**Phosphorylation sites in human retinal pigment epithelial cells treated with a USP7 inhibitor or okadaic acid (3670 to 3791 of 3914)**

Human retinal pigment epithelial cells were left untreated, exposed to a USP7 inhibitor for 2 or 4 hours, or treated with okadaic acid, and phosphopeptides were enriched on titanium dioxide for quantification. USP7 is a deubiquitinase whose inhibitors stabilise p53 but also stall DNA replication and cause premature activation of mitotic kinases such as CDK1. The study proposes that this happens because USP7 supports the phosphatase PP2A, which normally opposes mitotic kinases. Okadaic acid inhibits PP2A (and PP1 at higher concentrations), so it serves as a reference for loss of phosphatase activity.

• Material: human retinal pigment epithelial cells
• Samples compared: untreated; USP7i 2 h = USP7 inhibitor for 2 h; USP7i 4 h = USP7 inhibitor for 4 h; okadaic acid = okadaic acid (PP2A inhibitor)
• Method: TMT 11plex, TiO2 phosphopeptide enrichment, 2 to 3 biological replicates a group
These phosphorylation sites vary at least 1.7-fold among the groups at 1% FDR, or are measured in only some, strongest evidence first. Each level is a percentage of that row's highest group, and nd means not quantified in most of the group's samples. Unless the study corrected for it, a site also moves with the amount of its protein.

• Reticulophagy regulator 3 (RETREG3 S436) [Q86VR2] | untreated = 100, USP7i 2 h = 68, USP7i 4 h = 66, okadaic acid = 56
• Translocation protein SEC62 (SEC62 T375) [Q99442] | untreated = 100, USP7i 2 h = 69, USP7i 4 h = 56, okadaic acid = 61
• Oxysterol-binding protein-related protein 11 (OSBPL11 S286) [Q9BXB4] | untreated = 75, USP7i 2 h = 78, USP7i 4 h = 56, okadaic acid = 100
• RNA-binding protein with multiple splicing (RBPMS S117) [Q93062] | untreated = 50, USP7i 2 h = 48, USP7i 4 h = 100, okadaic acid = 70
• Rho guanine nucleotide exchange factor 11 (ARHGEF11 S663) [O15085] | untreated = 100, USP7i 2 h = 85, USP7i 4 h = 72, okadaic acid = 48
• Protein FAM98A (FAM98A S285) [Q8NCA5] | untreated = 53, USP7i 2 h = 91, USP7i 4 h = 100, okadaic acid = 89
• 26S proteasome non-ATPase regulatory subunit 2 (PSMD2 S153) [Q13200] | untreated = 52, USP7i 2 h = 75, USP7i 4 h = 68, okadaic acid = 100
• Zinc finger protein 609 (ZNF609 S560) [O15014] | untreated = 100, USP7i 2 h = 58, USP7i 4 h = 56, okadaic acid = 63
• Abl interactor 2 (ABI2 S368) [Q9NYB9] | untreated = 61, USP7i 2 h = 57, USP7i 4 h = 58, okadaic acid = 100
• Nuclear pore complex protein Nup93 (NUP93 S75) [Q8N1F7] | untreated = 66, USP7i 2 h = 61, USP7i 4 h = 45, okadaic acid = 100
• Tubulin alpha-1B chain (TUBA1B/TUBA4A S340) [P68363] | untreated = 55, USP7i 2 h = 83, USP7i 4 h = 96, okadaic acid = 100
• Protein AHNAK2 (AHNAK2 S337) [Q8IVF2] | untreated = 53, USP7i 2 h = 84, USP7i 4 h = 88, okadaic acid = 100
• Chromobox protein homolog 6 (CBX6 S301) [O95503] | untreated = 49, USP7i 2 h = 72, USP7i 4 h = 100, okadaic acid = 65
• Protein ITPRID2 (ITPRID2 S737) [P28290] | untreated = 100, USP7i 2 h = 61, USP7i 4 h = 49, okadaic acid = 76
• Transmembrane protein 245 (TMEM245 S332) [Q9H330] | untreated = 100, USP7i 2 h = 63, USP7i 4 h = 65, okadaic acid = 50
• Rho GTPase-activating protein 22 (ARHGAP22 S16) [Q7Z5H3] | untreated = 61, USP7i 2 h = 82, USP7i 4 h = 100, okadaic acid = 49
• Condensin complex subunit 3 (NCAPG S973 and/or S975) [Q9BPX3] | untreated = 100, USP7i 2 h = 57, USP7i 4 h = 56, okadaic acid = 71
• Girdin (CCDC88A S1807) [Q3V6T2] | untreated = 52, USP7i 2 h = 58, USP7i 4 h = 74, okadaic acid = 100
• Runt-related transcription factor 1 (RUNX1 T14) [Q01196] | untreated = 100, USP7i 2 h = 54, USP7i 4 h = 62, okadaic acid = 68
• C-Jun-amino-terminal kinase-interacting protein 4 (SPAG9 S332) [O60271] | untreated = 98, USP7i 2 h = 100, USP7i 4 h = 70, okadaic acid = 48
• Eukaryotic translation initiation factor 3 subunit C (EIF3C/EIF3CL S205) [Q99613] | untreated = 61, USP7i 2 h = 59, USP7i 4 h = 57, okadaic acid = 100
• Tubulin beta-4B chain (TUBB4B/TUBB4A/TUBB3 T290) [P68371] | untreated = 46, USP7i 2 h = 83, USP7i 4 h = 100, okadaic acid = 54
• Nuclear migration protein nudC (NUDC S97) [Q9Y266] | untreated = 57, USP7i 2 h = 92, USP7i 4 h = 100, okadaic acid = 79
• Rab-3A-interacting protein (RAB3IP S154) [Q96QF0] | untreated = 100, USP7i 2 h = 61, USP7i 4 h = 54, okadaic acid = 81
• Nuclear mitotic apparatus protein 1 (NUMA1 S1887) [Q14980] | untreated = 56, USP7i 2 h = 57, USP7i 4 h = 56, okadaic acid = 100
• Band 4.1-like protein 2 (EPB41L2 S683) [O43491] | untreated = 54, USP7i 2 h = 77, USP7i 4 h = 100, okadaic acid = 59
• Anillin (ANLN S286) [Q9NQW6] | untreated = 58, USP7i 2 h = 54, USP7i 4 h = 48, okadaic acid = 100
• Serine/arginine repetitive matrix protein 1 (SRRM1 T378) [Q8IYB3] | untreated = 53, USP7i 2 h = 53, USP7i 4 h = 57, okadaic acid = 100
• Homeobox protein ARX (ARX Y5 and/or S11) [Q96QS3] | untreated = 100, USP7i 2 h = 51, USP7i 4 h = 75, okadaic acid = 49
• DNA polymerase delta subunit 3 (POLD3 S458) [Q15054] | untreated = 53, USP7i 2 h = 49, USP7i 4 h = 85, okadaic acid = 100
• Cullin-4A (CUL4A S10) [Q13619] | untreated = 55, USP7i 2 h = 86, USP7i 4 h = 84, okadaic acid = 100
• Bcl-2-associated transcription factor 1 (BCLAF1 S262) [Q9NYF8] | untreated = 55, USP7i 2 h = 83, USP7i 4 h = 100, okadaic acid = 72
• 14-3-3 protein theta (YWHAQ S232) [P27348] | untreated = 100, USP7i 2 h = 75, USP7i 4 h = 55, okadaic acid = 69
• Retinoblastoma-like protein 1 (RBL1 S1041) [P28749] | untreated = 100, USP7i 2 h = 56, USP7i 4 h = 56, okadaic acid = 72
• Large ribosomal subunit protein uL22 (RPL17 S111) [P18621] | untreated = 53, USP7i 2 h = 55, USP7i 4 h = 81, okadaic acid = 100
• B-cell CLL/lymphoma 9-like protein (BCL9L S121) [Q86UU0] | untreated = 54, USP7i 2 h = 99, USP7i 4 h = 100, okadaic acid = 85
• Triple functional domain protein (TRIO/KALRN S1779) [O75962] | untreated = 68, USP7i 2 h = 56, USP7i 4 h = 99, okadaic acid = 100
• Microtubule-associated serine/threonine-protein kinase 4 (MAST4 S1822) [O15021] | untreated = 65, USP7i 2 h = 82, USP7i 4 h = 100, okadaic acid = 46
• DNA topoisomerase 1 (TOP1 S394) [P11387] | untreated = 82, USP7i 2 h = 72, USP7i 4 h = 100, okadaic acid = 54
• Pre-mRNA-processing-splicing factor 8 (PRPF8 T1404) [Q6P2Q9] | untreated = 48, USP7i 2 h = 68, USP7i 4 h = 100, okadaic acid = 54
• Selenocysteine insertion sequence-binding protein 2 (SECISBP2 S370) [Q96T21] | untreated = 55, USP7i 2 h = 68, USP7i 4 h = 72, okadaic acid = 100
• Dol-P-Man:Man(5)GlcNAc(2)-PP-Dol alpha-1,3-mannosyltransferase (ALG3 S13) [Q92685] | untreated = 100, USP7i 2 h = 53, USP7i 4 h = 58, okadaic acid = 69
• 7SK snRNA methylphosphate capping enzyme (MEPCE S152) [Q7L2J0] | untreated = 66, USP7i 2 h = 59, USP7i 4 h = 50, okadaic acid = 100
• Intersectin-1 (ITSN1 S978) [Q15811] | untreated = 70, USP7i 2 h = 100, USP7i 4 h = 86, okadaic acid = 55
• Microtubule cross-linking factor 2 (MTCL2 T1479) [O94964] | untreated = 68, USP7i 2 h = 53, USP7i 4 h = 55, okadaic acid = 100
• Desmoglein-2 (DSG2 S703) [Q14126] | untreated = 54, USP7i 2 h = 73, USP7i 4 h = 100, okadaic acid = 82
• Casein kinase I isoform delta (CSNK1D T329) [P48730] | untreated = 51, USP7i 2 h = 71, USP7i 4 h = 100, okadaic acid = 92
• RNA-binding protein 14 (RBM14 S244) [Q96PK6] | untreated = 57, USP7i 2 h = 76, USP7i 4 h = 80, okadaic acid = 100
• Suppressor APC domain-containing protein 2 (SAPCD2 S276) [Q86UD0] | untreated = 62, USP7i 2 h = 56, USP7i 4 h = 56, okadaic acid = 100
• Oxysterol-binding protein-related protein 6 (OSBPL6 S44) [Q9BZF3] | untreated = 78, USP7i 2 h = 100, USP7i 4 h = 81, okadaic acid = 57
• A-kinase anchor protein 9 (AKAP9 S1794) [Q99996] | untreated = 66, USP7i 2 h = 62, USP7i 4 h = 57, okadaic acid = 100
• Bifunctional polynucleotide phosphatase/kinase (PNKP S114) [Q96T60] | untreated = 53, USP7i 2 h = 67, USP7i 4 h = 78, okadaic acid = 100
• Plectin (PLEC T4030) [Q15149] | untreated = 51, USP7i 2 h = 72, USP7i 4 h = 87, okadaic acid = 100
• Starch-binding domain-containing protein 1 (STBD1 S211) [O95210] | untreated = 61, USP7i 2 h = 100, USP7i 4 h = 68, okadaic acid = 46
• Histone H1.4 (H1-4/H1-3/H1-1/… S104) [P10412] | untreated = 49, USP7i 2 h = 100, USP7i 4 h = 97, okadaic acid = 57
• F-box/WD repeat-containing protein 11 (FBXW11 S65) [Q9UKB1] | untreated = 100, USP7i 2 h = 56, USP7i 4 h = 54, okadaic acid = 77
• E3 ubiquitin-protein ligase RNF6 (RNF6 S311) [Q9Y252] | untreated = 100, USP7i 2 h = 79, USP7i 4 h = 81, okadaic acid = 56
• DNA replication licensing factor MCM4 (MCM4 S120) [P33991] | untreated = 100, USP7i 2 h = 71, USP7i 4 h = 55, okadaic acid = 61
• Ras GTPase-activating protein nGAP (RASAL2 S838 and/or S841) [Q9UJF2] | untreated = 57, USP7i 2 h = 82, USP7i 4 h = 100, okadaic acid = 66
• Tight junction protein 2 (TJP2 T925) [Q9UDY2] | untreated = 73, USP7i 2 h = 100, USP7i 4 h = 65, okadaic acid = 57
• Optineurin (OPTN S218) [Q96CV9] | untreated = 62, USP7i 2 h = 70, USP7i 4 h = 53, okadaic acid = 100
• Serine/threonine-protein kinase PAK 4 (PAK4 S41) [O96013] | untreated = 48, USP7i 2 h = 68, USP7i 4 h = 100, okadaic acid = 83
• Ribonucleoside-diphosphate reductase subunit M2 (RRM2 T33) [P31350] | untreated = 57, USP7i 2 h = 63, USP7i 4 h = 77, okadaic acid = 100
• Sorting nexin-4 (SNX4 S22) [O95219] | untreated = 58, USP7i 2 h = 78, USP7i 4 h = 100, okadaic acid = 50
• SH3KBP1-binding protein 1 (SHKBP1 S649) [Q8TBC3] | untreated = 100, USP7i 2 h = 59, USP7i 4 h = 67, okadaic acid = 57
• Centrosomal protein of 170 kDa (CEP170 S125) [Q5SW79] | untreated = 79, USP7i 2 h = 49, USP7i 4 h = 48, okadaic acid = 100
• MRG/MORF4L-binding protein (MRGBP S191) [Q9NV56] | untreated = 80, USP7i 2 h = 57, USP7i 4 h = 65, okadaic acid = 100
• Protein numb homolog (NUMB S634) [P49757] | untreated = 61, USP7i 2 h = 90, USP7i 4 h = 100, okadaic acid = 53
• Mediator of RNA polymerase II transcription subunit 1 (MED1 S1449) [Q15648] | untreated = 95, USP7i 2 h = 92, USP7i 4 h = 100, okadaic acid = 56
• Zinc finger protein 532 (ZNF532 S298) [Q9HCE3] | untreated = 100, USP7i 2 h = 77, USP7i 4 h = 56, okadaic acid = 72
• Rho GTPase-activating protein 29 (ARHGAP29 S190) [Q52LW3] | untreated = 57, USP7i 2 h = 95, USP7i 4 h = 100, okadaic acid = 64
• Protein ITPRID2 (ITPRID2 S739) [P28290] | untreated = 100, USP7i 2 h = 64, USP7i 4 h = 50, okadaic acid = 78
• Bcl-2-like protein 13 (BCL2L13 S426) [Q9BXK5] | untreated = 54, USP7i 2 h = 77, USP7i 4 h = 100, okadaic acid = 72
• NF-kappa-B essential modulator (IKBKG S252) [Q9Y6K9] | untreated = 56, USP7i 2 h = 78, USP7i 4 h = 68, okadaic acid = 100
• ELKS/Rab6-interacting/CAST family member 1 (ERC1 T38) [Q8IUD2] | untreated = 54, USP7i 2 h = 100, USP7i 4 h = 68, okadaic acid = 60
• SAFB-like transcription modulator (SLTM S912) [Q9NWH9] | untreated = 63, USP7i 2 h = 55, USP7i 4 h = 58, okadaic acid = 100
• R3H domain-containing protein 2 (R3HDM2 S855) [Q9Y2K5] | untreated = 100, USP7i 2 h = 68, USP7i 4 h = 56, okadaic acid = 84
• STE20-like serine/threonine-protein kinase (SLK S189) [Q9H2G2] | untreated = 100, USP7i 2 h = 54, USP7i 4 h = 54, okadaic acid = 92
• Protocadherin Fat 1 (FAT1 S4473) [Q14517] | untreated = 57, USP7i 2 h = 65, USP7i 4 h = 63, okadaic acid = 100
• Proline-rich protein 14 (PRR14 S29) [Q9BWN1] | untreated = 75, USP7i 2 h = 74, USP7i 4 h = 100, okadaic acid = 51
• Sorting nexin-24 (SNX24 S116) [Q9Y343] | untreated = 100, USP7i 2 h = 66, USP7i 4 h = 56, okadaic acid = 61
• Chromobox protein homolog 5 (CBX5 S13 and/or S14) [P45973] | untreated = 100, USP7i 2 h = 59, USP7i 4 h = 57, okadaic acid = 62
• Melanoma-associated antigen D2 (MAGED2 S247) [Q9UNF1] | untreated = 100, USP7i 2 h = 74, USP7i 4 h = 81, okadaic acid = 56
• Thyroid hormone receptor-associated protein 3 (THRAP3 S575) [Q9Y2W1] | untreated = 55, USP7i 2 h = 96, USP7i 4 h = 100, okadaic acid = 74
• Ubiquitin recognition factor in ER-associated degradation protein 1 (UFD1 S129) [Q92890] | untreated = 64, USP7i 2 h = 96, USP7i 4 h = 100, okadaic acid = 56
• Transformer-2 protein homolog beta (TRA2B S26) [P62995] | untreated = 100, USP7i 2 h = 71, USP7i 4 h = 55, okadaic acid = 60
• Protein kintoun (DNAAF2 S759) [Q9NVR5] | untreated = 70, USP7i 2 h = 56, USP7i 4 h = 84, okadaic acid = 100
• Lupus La protein (SSB S350) [P05455] | untreated = 51, USP7i 2 h = 100, USP7i 4 h = 85, okadaic acid = 92
• Phosphatidylinositol 4-kinase beta (PI4KB S258) [Q9UBF8] | untreated = 64, USP7i 2 h = 78, USP7i 4 h = 100, okadaic acid = 56
• Protein phosphatase Slingshot homolog 3 (SSH3 S653) [Q8TE77] | untreated = 100, USP7i 2 h = 67, USP7i 4 h = 76, okadaic acid = 51
• LIM and calponin homology domains-containing protein 1 (LIMCH1 S875) [Q9UPQ0] | untreated = 57, USP7i 2 h = 83, USP7i 4 h = 77, okadaic acid = 100
• Inverted formin-2 (INF2 S1188) [Q27J81] | untreated = 100, USP7i 2 h = 61, USP7i 4 h = 50, okadaic acid = 50
• Large ribosomal subunit protein uL15 (RPL27A S68) [P46776] | untreated = 53, USP7i 2 h = 77, USP7i 4 h = 100, okadaic acid = 76
• Protein Spindly (SPDL1 S555) [Q96EA4] | untreated = 81, USP7i 2 h = 59, USP7i 4 h = 57, okadaic acid = 100
• Afadin (AFDN S216) [P55196] | untreated = 51, USP7i 2 h = 84, USP7i 4 h = 100, okadaic acid = 63
• Disks large-associated protein 5 (DLGAP5 S332) [Q15398] | untreated = 53, USP7i 2 h = 78, USP7i 4 h = 79, okadaic acid = 100
• Cell division cycle-associated 7-like protein (CDCA7L S138) [Q96GN5] | untreated = 100, USP7i 2 h = 77, USP7i 4 h = 81, okadaic acid = 56
• FUN14 domain-containing protein 2 (FUNDC2 S151) [Q9BWH2] | untreated = 100, USP7i 2 h = 58, USP7i 4 h = 55, okadaic acid = 59
• Fructose-bisphosphate aldolase A (ALDOA T52) [P04075] | untreated = 55, USP7i 2 h = 77, USP7i 4 h = 100, okadaic acid = 81
• Splicing factor 45 (RBM17 S266) [Q96I25] | untreated = 53, USP7i 2 h = 74, USP7i 4 h = 87, okadaic acid = 100
• AMP deaminase 2 (AMPD2 S88) [Q01433] | untreated = 56, USP7i 2 h = 57, USP7i 4 h = 53, okadaic acid = 100
• A-kinase anchor protein 12 (AKAP12 S1256) [Q02952] | untreated = 54, USP7i 2 h = 64, USP7i 4 h = 58, okadaic acid = 100
• Huntingtin (HTT T1173) [P42858] | untreated = 51, USP7i 2 h = 48, USP7i 4 h = 49, okadaic acid = 100
• Pleckstrin homology domain-containing family A member 5 (PLEKHA5 T438) [Q9HAU0] | untreated = 60, USP7i 2 h = 54, USP7i 4 h = 67, okadaic acid = 100
• ETS domain-containing transcription factor ERF (ERF S489) [P50548] | untreated = 100, USP7i 2 h = 54, USP7i 4 h = 61, okadaic acid = 64
• tRNA wybutosine-synthesizing protein 3 homolog (TYW3 S236) [Q6IPR3] | untreated = 100, USP7i 2 h = 68, USP7i 4 h = 57, okadaic acid = 84
• LIM and SH3 domain protein 1 (LASP1 T68) [Q14847] | untreated = 54, USP7i 2 h = 67, USP7i 4 h = 64, okadaic acid = 100
• Protein LSM14 homolog A (LSM14A S182) [Q8ND56] | untreated = 100, USP7i 2 h = 71, USP7i 4 h = 55, okadaic acid = 57
• Matrin-3 (MATR3 S2) [P43243] | untreated = 86, USP7i 2 h = 71, USP7i 4 h = 100, okadaic acid = 53
• Golgi-specific brefeldin A-resistance guanine nucleotide exchange factor 1 (GBF1 T1338) [Q92538] | untreated = 58, USP7i 2 h = 71, USP7i 4 h = 81, okadaic acid = 100
• Torsin-4A (TOR4A S81) [Q9NXH8] | untreated = 80, USP7i 2 h = 100, USP7i 4 h = 83, okadaic acid = 54
• Band 4.1-like protein 1 (EPB41L1 S564) [Q9H4G0] | untreated = 100, USP7i 2 h = 65, USP7i 4 h = 57, okadaic acid = 69
• ATP-dependent DNA helicase Q1 (RECQL S597) [P46063] | untreated = 56, USP7i 2 h = 100, USP7i 4 h = 100, okadaic acid = 96
• Sec1 family domain-containing protein 1 (SCFD1 S303) [Q8WVM8] | untreated = 100, USP7i 2 h = 66, USP7i 4 h = 55, okadaic acid = 71
• LIM domain only protein 7 (LMO7 S1597) [Q8WWI1] | untreated = 60, USP7i 2 h = 57, USP7i 4 h = 68, okadaic acid = 100
• Serine/arginine repetitive matrix protein 1 (SRRM1 S528) [Q8IYB3] | untreated = 93, USP7i 2 h = 90, USP7i 4 h = 100, okadaic acid = 56
• Proline-rich protein 11 (PRR11 S355) [Q96HE9] | untreated = 89, USP7i 2 h = 63, USP7i 4 h = 57, okadaic acid = 100
• U1 small nuclear ribonucleoprotein 70 kDa (SNRNP70 S320) [P08621] | untreated = 60, USP7i 2 h = 57, USP7i 4 h = 63, okadaic acid = 100
• Serine/threonine-protein kinase SMG1 (SMG1 S3570) [Q96Q15] | untreated = 100, USP7i 2 h = 65, USP7i 4 h = 57, okadaic acid = 95
• Microtubule cross-linking factor 1 (MTCL1 S1385) [Q9Y4B5] | untreated = 50, USP7i 2 h = 91, USP7i 4 h = 77, okadaic acid = 100
• Eukaryotic translation initiation factor 3 subunit A (EIF3A S1256) [Q14152] | untreated = 73, USP7i 2 h = 56, USP7i 4 h = 61, okadaic acid = 100
• Serine/threonine-protein phosphatase 6 regulatory subunit 2 (PPP6R2 S680) [O75170] | untreated = 59, USP7i 2 h = 58, USP7i 4 h = 57, okadaic acid = 100